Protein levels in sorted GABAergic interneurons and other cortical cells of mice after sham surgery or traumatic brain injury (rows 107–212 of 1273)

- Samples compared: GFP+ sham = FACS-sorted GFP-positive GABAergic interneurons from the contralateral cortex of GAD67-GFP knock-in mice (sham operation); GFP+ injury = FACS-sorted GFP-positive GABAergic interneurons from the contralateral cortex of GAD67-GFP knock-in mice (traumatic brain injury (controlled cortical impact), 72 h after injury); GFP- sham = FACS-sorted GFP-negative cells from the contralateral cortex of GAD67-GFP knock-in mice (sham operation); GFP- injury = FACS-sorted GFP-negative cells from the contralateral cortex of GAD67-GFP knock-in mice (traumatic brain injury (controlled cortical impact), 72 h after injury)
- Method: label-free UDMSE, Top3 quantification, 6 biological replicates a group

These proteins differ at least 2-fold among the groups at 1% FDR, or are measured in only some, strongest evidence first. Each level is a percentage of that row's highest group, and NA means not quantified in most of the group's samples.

Atp7b (Copper-transporting ATPase 2) [Q64446]: GFP+ sham = 100, GFP+ injury = 47, GFP- sham = 12, GFP- injury = 11; Abca13 (ATP-binding cassette sub-family A member 13) [Q5SSE9]: GFP+ sham = 92, GFP+ injury = 100, GFP- sham = 26, GFP- injury = 22; Prrc2b (Protein PRRC2B) [Q7TPM1]: GFP+ sham = 100, GFP+ injury = 90, GFP- sham = 19, GFP- injury = 18; H2bc1 (Histone H2B type 1-A) [P70696]: GFP+ sham = 21, GFP+ injury = 15, GFP- sham = 100, GFP- injury = 82; Syn1 (Synapsin-1) [O88935]: GFP+ sham = 96, GFP+ injury = 100, GFP- sham = 21, GFP- injury = 24; Lsm14b (Protein LSM14 homolog B) [Q8CGC4]: GFP+ sham = 64, GFP+ injury = 100, GFP- sham = 15, GFP- injury = 19; Apoe (Apolipoprotein E) [P08226]: GFP+ sham = 25, GFP+ injury = 25, GFP- sham = 100, GFP- injury = 90; Cryz (Quinone oxidoreductase) [P47199]: GFP+ sham = NA, GFP+ injury = 5, GFP- sham = 100, GFP- injury = 90; Tpm4 (Tropomyosin alpha-4 chain) [Q6IRU2]: GFP+ sham = 23, GFP+ injury = 21, GFP- sham = 91, GFP- injury = 100; Calb2 (Calretinin) [Q08331]: GFP+ sham = 84, GFP+ injury = 100, GFP- sham = 13, GFP- injury = 18; Parp14 (Protein mono-ADP-ribosyltransferase PARP14) [Q2EMV9]: GFP+ sham = 17, GFP+ injury = 18, GFP- sham = 100, GFP- injury = 64; Tor1aip1 (Torsin-1A-interacting protein 1) [Q921T2]: GFP+ sham = 28, GFP+ injury = 18, GFP- sham = 76, GFP- injury = 100.
Acads (Short-chain specific acyl-CoA dehydrogenase, mitochondrial) [Q07417]: GFP+ sham = 31, GFP+ injury = 25, GFP- sham = 100, GFP- injury = 100; Aldoc (Fructose-bisphosphate aldolase C) [P05063]: GFP+ sham = 21, GFP+ injury = 29, GFP- sham = 100, GFP- injury = 86; Ostf1 (Osteoclast-stimulating factor 1) [Q62422]: GFP+ sham = 20, GFP+ injury = 21, GFP- sham = 77, GFP- injury = 100; Rbm3 (RNA-binding protein 3) [O89086]: GFP+ sham = 83, GFP+ injury = 100, GFP- sham = 24, GFP- injury = 24; Tst (Thiosulfate sulfurtransferase) [P52196]: GFP+ sham = 15, GFP+ injury = 17, GFP- sham = 100, GFP- injury = 90; Dpf1 (Zinc finger protein neuro-d4) [Q9QX66]: GFP+ sham = 92, GFP+ injury = 100, GFP- sham = 20, GFP- injury = 18; Cul9 (Cullin-9) [Q80TT8]: GFP+ sham = 54, GFP+ injury = 100, GFP- sham = 18, GFP- injury = 18; Slc1a2 (Excitatory amino acid transporter 2) [P43006]: GFP+ sham = 25, GFP+ injury = 28, GFP- sham = 100, GFP- injury = 93; Twf2 (Twinfilin-2) [Q9Z0P5]: GFP+ sham = 14, GFP+ injury = 18, GFP- sham = 97, GFP- injury = 100; Arid4b (AT-rich interactive domain-containing protein 4B) [A2CG63]: GFP+ sham = 23, GFP+ injury = 26, GFP- sham = 100, GFP- injury = 87; Mettl16 (RNA N(6)-adenosine-methyltransferase METTL16) [Q9CQG2]: GFP+ sham = 100, GFP+ injury = 73, GFP- sham = 11, GFP- injury = 8; Nfib (Nuclear factor 1 B-type) [P97863]: GFP+ sham = 94, GFP+ injury = 100, GFP- sham = 34, GFP- injury = 28.
Acsbg1 (Long-chain-fatty-acid--CoA ligase ACSBG1) [Q99PU5]: GFP+ sham = 17, GFP+ injury = 22, GFP- sham = 100, GFP- injury = 100; Slmap (Sarcolemmal membrane-associated protein) [Q3URD3]: GFP+ sham = NA, GFP+ injury = 20, GFP- sham = 100, GFP- injury = 91; Flnb (Filamin-B) [Q80X90]: GFP+ sham = 19, GFP+ injury = 23, GFP- sham = 100, GFP- injury = 85; Pbx1 (Pre-B-cell leukemia transcription factor 1) [P41778]: GFP+ sham = 100, GFP+ injury = 86, GFP- sham = NA, GFP- injury = 13; Tppp3 (Tubulin polymerization-promoting protein family member 3) [Q9CRB6]: GFP+ sham = 20, GFP+ injury = 23, GFP- sham = 84, GFP- injury = 100; Ythdf3 (YTH domain-containing family protein 3) [Q8BYK6]: GFP+ sham = 100, GFP+ injury = 79, GFP- sham = 18, GFP- injury = 22; Snx2 (Sorting nexin-2) [Q9CWK8]: GFP+ sham = 25, GFP+ injury = 29, GFP- sham = 90, GFP- injury = 100; Phkb (Phosphorylase b kinase regulatory subunit beta) [Q7TSH2]: GFP+ sham = 100, GFP+ injury = 92, GFP- sham = 11, GFP- injury = 12; Pacsin2 (Protein kinase C and casein kinase substrate in neurons protein 2) [Q9WVE8]: GFP+ sham = 28, GFP+ injury = 27, GFP- sham = 87, GFP- injury = 100; Atp1a2 (Sodium/potassium-transporting ATPase subunit alpha-2) [Q6PIE5]: GFP+ sham = 24, GFP+ injury = 30, GFP- sham = 100, GFP- injury = 90; Camk2d (Calcium/calmodulin-dependent protein kinase type II subunit delta) [Q6PHZ2]: GFP+ sham = 27, GFP+ injury = 26, GFP- sham = 86, GFP- injury = 100; Elavl3 (ELAV-like protein 3) [Q60900]: GFP+ sham = 93, GFP+ injury = 100, GFP- sham = 26, GFP- injury = 23.
Cyfip1 (Cytoplasmic FMR1-interacting protein 1) [Q7TMB8]: GFP+ sham = 19, GFP+ injury = 22, GFP- sham = 93, GFP- injury = 100; G3bp1 (Ras GTPase-activating protein-binding protein 1) [P97855]: GFP+ sham = 99, GFP+ injury = 100, GFP- sham = 30, GFP- injury = 32; Tex15 (Testis-expressed protein 15) [F8VPN2]: GFP+ sham = 80, GFP+ injury = 100, GFP- sham = 24, GFP- injury = 18; Cap1 (Adenylyl cyclase-associated protein 1) [P40124]: GFP+ sham = 29, GFP+ injury = 24, GFP- sham = 87, GFP- injury = 100; Tkfc (Triokinase/FMN cyclase) [Q8VC30]: GFP+ sham = 20, GFP+ injury = 19, GFP- sham = 97, GFP- injury = 100; Ofd1 (Centriole and centriolar satellite protein OFD1) [Q80Z25]: GFP+ sham = 13, GFP+ injury = 17, GFP- sham = 100, GFP- injury = 81; Ldha (L-lactate dehydrogenase A chain) [P06151]: GFP+ sham = 19, GFP+ injury = 35, GFP- sham = 100, GFP- injury = 96; Tpd52 (Tumor protein D52) [Q62393]: GFP+ sham = 24, GFP+ injury = 27, GFP- sham = 85, GFP- injury = 100; Asah1 (Acid ceramidase) [Q9WV54]: GFP+ sham = 34, GFP+ injury = 27, GFP- sham = 100, GFP- injury = 100; C4b (Complement C4-B) [P01029]: GFP+ sham = 100, GFP+ injury = 89, GFP- sham = 15, GFP- injury = 17; Abhd12 (Lysophosphatidylserine lipase ABHD12) [Q99LR1]: GFP+ sham = 25, GFP+ injury = 24, GFP- sham = 84, GFP- injury = 100; Acacb (Acetyl-CoA carboxylase 2) [E9Q4Z2]: GFP+ sham = 100, GFP+ injury = 87, GFP- sham = 25, GFP- injury = 31.
Tfrc (Transferrin receptor protein 1) [Q62351]: GFP+ sham = 18, GFP+ injury = 22, GFP- sham = 82, GFP- injury = 100; Serpinb13 (Serpin B13) [Q8CDC0]: GFP+ sham = 5, GFP+ injury = 11, GFP- sham = 88, GFP- injury = 100; Scn5a (Sodium channel protein type 5 subunit alpha) [Q9JJV9]: GFP+ sham = 3, GFP+ injury = NA, GFP- sham = NA, GFP- injury = 100; Nampt (Nicotinamide phosphoribosyltransferase) [Q99KQ4]: GFP+ sham = 29, GFP+ injury = 28, GFP- sham = 91, GFP- injury = 100; Nasp (Nuclear autoantigenic sperm protein) [Q99MD9]: GFP+ sham = 93, GFP+ injury = 100, GFP- sham = 25, GFP- injury = 27; Picalm (Phosphatidylinositol-binding clathrin assembly protein) [Q7M6Y3]: GFP+ sham = 14, GFP+ injury = 23, GFP- sham = 59, GFP- injury = 100; Rcn1 (Reticulocalbin-1) [Q05186]: GFP+ sham = 100, GFP+ injury = 79, GFP- sham = 28, GFP- injury = 28; Wdr72 (WD repeat-containing protein 72) [D3YYM4]: GFP+ sham = 20, GFP+ injury = 34, GFP- sham = 100, GFP- injury = 96; Mamdc4 (Apical endosomal glycoprotein) [A2AJA7]: GFP+ sham = 17, GFP+ injury = 18, GFP- sham = NA, GFP- injury = 100; Espl1 (Separin) [P60330]: GFP+ sham = 24, GFP+ injury = 29, GFP- sham = 100, GFP- injury = 95; Arrb2 (Beta-arrestin-2) [Q91YI4]: GFP+ sham = 25, GFP+ injury = 22, GFP- sham = 100, GFP- injury = 84; Wasf1 (Actin-binding protein WASF1) [Q8R5H6]: GFP+ sham = 100, GFP+ injury = 80, GFP- sham = 16, GFP- injury = 26.
Septin4 (Septin-4) [P28661]: GFP+ sham = NA, GFP+ injury = 20, GFP- sham = 100, GFP- injury = 92; Glud1 (Glutamate dehydrogenase 1, mitochondrial) [P26443]: GFP+ sham = 29, GFP+ injury = 31, GFP- sham = 100, GFP- injury = 88; Gnai2 (Guanine nucleotide-binding protein G(i) subunit alpha-2) [P08752]: GFP+ sham = 34, GFP+ injury = 33, GFP- sham = 90, GFP- injury = 100; Gmpr (GMP reductase 1) [Q9DCZ1]: GFP+ sham = NA, GFP+ injury = 22, GFP- sham = 97, GFP- injury = 100; Sarm1 (NAD(+) hydrolase SARM1) [Q6PDS3]: GFP+ sham = 98, GFP+ injury = 100, GFP- sham = 43, GFP- injury = 21; Il16 (Pro-interleukin-16) [O54824]: GFP+ sham = NA, GFP+ injury = 17, GFP- sham = 84, GFP- injury = 100; Ubr2 (E3 ubiquitin-protein ligase UBR2) [Q6WKZ8]: GFP+ sham = 100, GFP+ injury = 82, GFP- sham = 23, GFP- injury = 23; Anxa7 (Annexin A7) [Q07076]: GFP+ sham = 28, GFP+ injury = 20, GFP- sham = 86, GFP- injury = 100; Lrrfip1 (Leucine-rich repeat flightless-interacting protein 1) [Q3UZ39]: GFP+ sham = 21, GFP+ injury = 38, GFP- sham = 74, GFP- injury = 100; Smap2 (Stromal membrane-associated protein 2) [Q7TN29]: GFP+ sham = 32, GFP+ injury = 35, GFP- sham = 83, GFP- injury = 100; Stmn1 (Stathmin) [P54227]: GFP+ sham = 84, GFP+ injury = 100, GFP- sham = 29, GFP- injury = 28; Tle1 (Transducin-like enhancer protein 1) [Q62440]: GFP+ sham = 87, GFP+ injury = 100, GFP- sham = 33, GFP- injury = 18.
Q8C3W1 (Uncharacterized protein C1orf198 homolog): GFP+ sham = 19, GFP+ injury = 19, GFP- sham = 61, GFP- injury = 100; Ctsd (Cathepsin D) [P18242]: GFP+ sham = 31, GFP+ injury = 37, GFP- sham = 97, GFP- injury = 100; Map1lc3b (Microtubule-associated protein 1 light chain 3 beta) [Q9CQV6]: GFP+ sham = 69, GFP+ injury = 100, GFP- sham = 28, GFP- injury = 25; Glul (Glutamine synthetase) [P15105]: GFP+ sham = 25, GFP+ injury = 29, GFP- sham = 97, GFP- injury = 100; Plxna3 (Plexin-A3) [P70208]: GFP+ sham = 7, GFP+ injury = 37, GFP- sham = 100, GFP- injury = 36; Swap70 (Switch-associated protein 70) [Q6A028]: GFP+ sham = 22, GFP+ injury = 27, GFP- sham = 81, GFP- injury = 100; Isyna1 (Inositol-3-phosphate synthase 1) [Q9JHU9]: GFP+ sham = NA, GFP+ injury = 13, GFP- sham = 81, GFP- injury = 100; Alb (Albumin) [P07724]: GFP+ sham = 33, GFP+ injury = 36, GFP- sham = 98, GFP- injury = 100; Atp1b2 (Sodium/potassium-transporting ATPase subunit beta-2) [P14231]: GFP+ sham = 24, GFP+ injury = 28, GFP- sham = 100, GFP- injury = 98; Aox2 (Aldehyde oxidase 2) [Q5SGK3]: GFP+ sham = 21, GFP+ injury = 27, GFP- sham = 100, GFP- injury = 82; Ralb (Ras-related protein Ral-B) [Q9JIW9]: GFP+ sham = 26, GFP+ injury = 24, GFP- sham = 93, GFP- injury = 100; Dpysl3 (Dihydropyrimidinase-related protein 3) [Q62188]: GFP+ sham = 69, GFP+ injury = 100, GFP- sham = 24, GFP- injury = 28.
Map4 (Microtubule-associated protein 4) [P27546]: GFP+ sham = 35, GFP+ injury = 43, GFP- sham = 89, GFP- injury = 100; Hbb-y (Hemoglobin subunit epsilon-Y2) [P02104]: GFP+ sham = 84, GFP+ injury = 100, GFP- sham = 29, GFP- injury = 15; Fermt2 (Fermitin family homolog 2) [Q8CIB5]: GFP+ sham = 28, GFP+ injury = 29, GFP- sham = 100, GFP- injury = 94; Naga (Alpha-N-acetylgalactosaminidase) [Q9QWR8]: GFP+ sham = 34, GFP+ injury = 27, GFP- sham = 90, GFP- injury = 100; Kpna6 (Importin subunit alpha-7) [O35345]: GFP+ sham = 6, GFP+ injury = 44, GFP- sham = 100, GFP- injury = 52; Fam169a (Soluble lamin-associated protein of 75 kDa) [Q5XG69]: GFP+ sham = 100, GFP+ injury = 69, GFP- sham = 21, GFP- injury = 20; Sumo3 (Small ubiquitin-related modifier 3) [Q9Z172]: GFP+ sham = 100, GFP+ injury = 65, GFP- sham = 33, GFP- injury = 20; Apip (Methylthioribulose-1-phosphate dehydratase) [Q9WVQ5]: GFP+ sham = 24, GFP+ injury = 36, GFP- sham = 100, GFP- injury = 93; Bcap31 (B-cell receptor-associated protein 31) [Q61335]: GFP+ sham = 34, GFP+ injury = 33, GFP- sham = 94, GFP- injury = 100; Actn4 (Alpha-actinin-4) [P57780]: GFP+ sham = 34, GFP+ injury = 35, GFP- sham = 100, GFP- injury = 100; Actr3b (Actin-related protein 3B) [Q641P0]: GFP+ sham = 100, GFP+ injury = 78, GFP- sham = 22, GFP- injury = 26; Gpx1 (Glutathione peroxidase 1) [P11352]: GFP+ sham = 36, GFP+ injury = 29, GFP- sham = 100, GFP- injury = 92.
Vasp (Vasodilator-stimulated phosphoprotein) [P70460]: GFP+ sham = NA, GFP+ injury = 21, GFP- sham = 74, GFP- injury = 100; Trim45 (E3 ubiquitin-protein ligase TRIM45) [Q6PFY8]: GFP+ sham = 9, GFP+ injury = 11, GFP- sham = 86, GFP- injury = 100; Zgrf1 (5'-3' DNA helicase ZGRF1) [Q0VGT4]: GFP+ sham = 100, GFP+ injury = 98, GFP- sham = 14, GFP- injury = 35; Plaa (Phospholipase A-2-activating protein) [P27612]: GFP+ sham = 73, GFP+ injury = 100, GFP- sham = 28, GFP- injury = 32; Lap3 (Cytosol aminopeptidase) [Q9CPY7]: GFP+ sham = 32, GFP+ injury = 37, GFP- sham = 92, GFP- injury = 100; Sdk1 (Protein sidekick-1) [Q3UH53]: GFP+ sham = 100, GFP+ injury = 93, GFP- sham = 24, GFP- injury = 26; Rbfox2 (RNA binding protein fox-1 homolog 2) [Q8BP71]: GFP+ sham = 97, GFP+ injury = 100, GFP- sham = 26, GFP- injury = 25; Syn2 (Synapsin-2) [Q64332]: GFP+ sham = 100, GFP+ injury = 72, GFP- sham = 22, GFP- injury = 33; Epn2 (Epsin-2) [Q8CHU3]: GFP+ sham = 100, GFP+ injury = 91, GFP- sham = 24, GFP- injury = 28; Ift74 (Intraflagellar transport protein 74 homolog) [Q8BKE9]: GFP+ sham = 100, GFP+ injury = 48, GFP- sham = 15, GFP- injury = 12.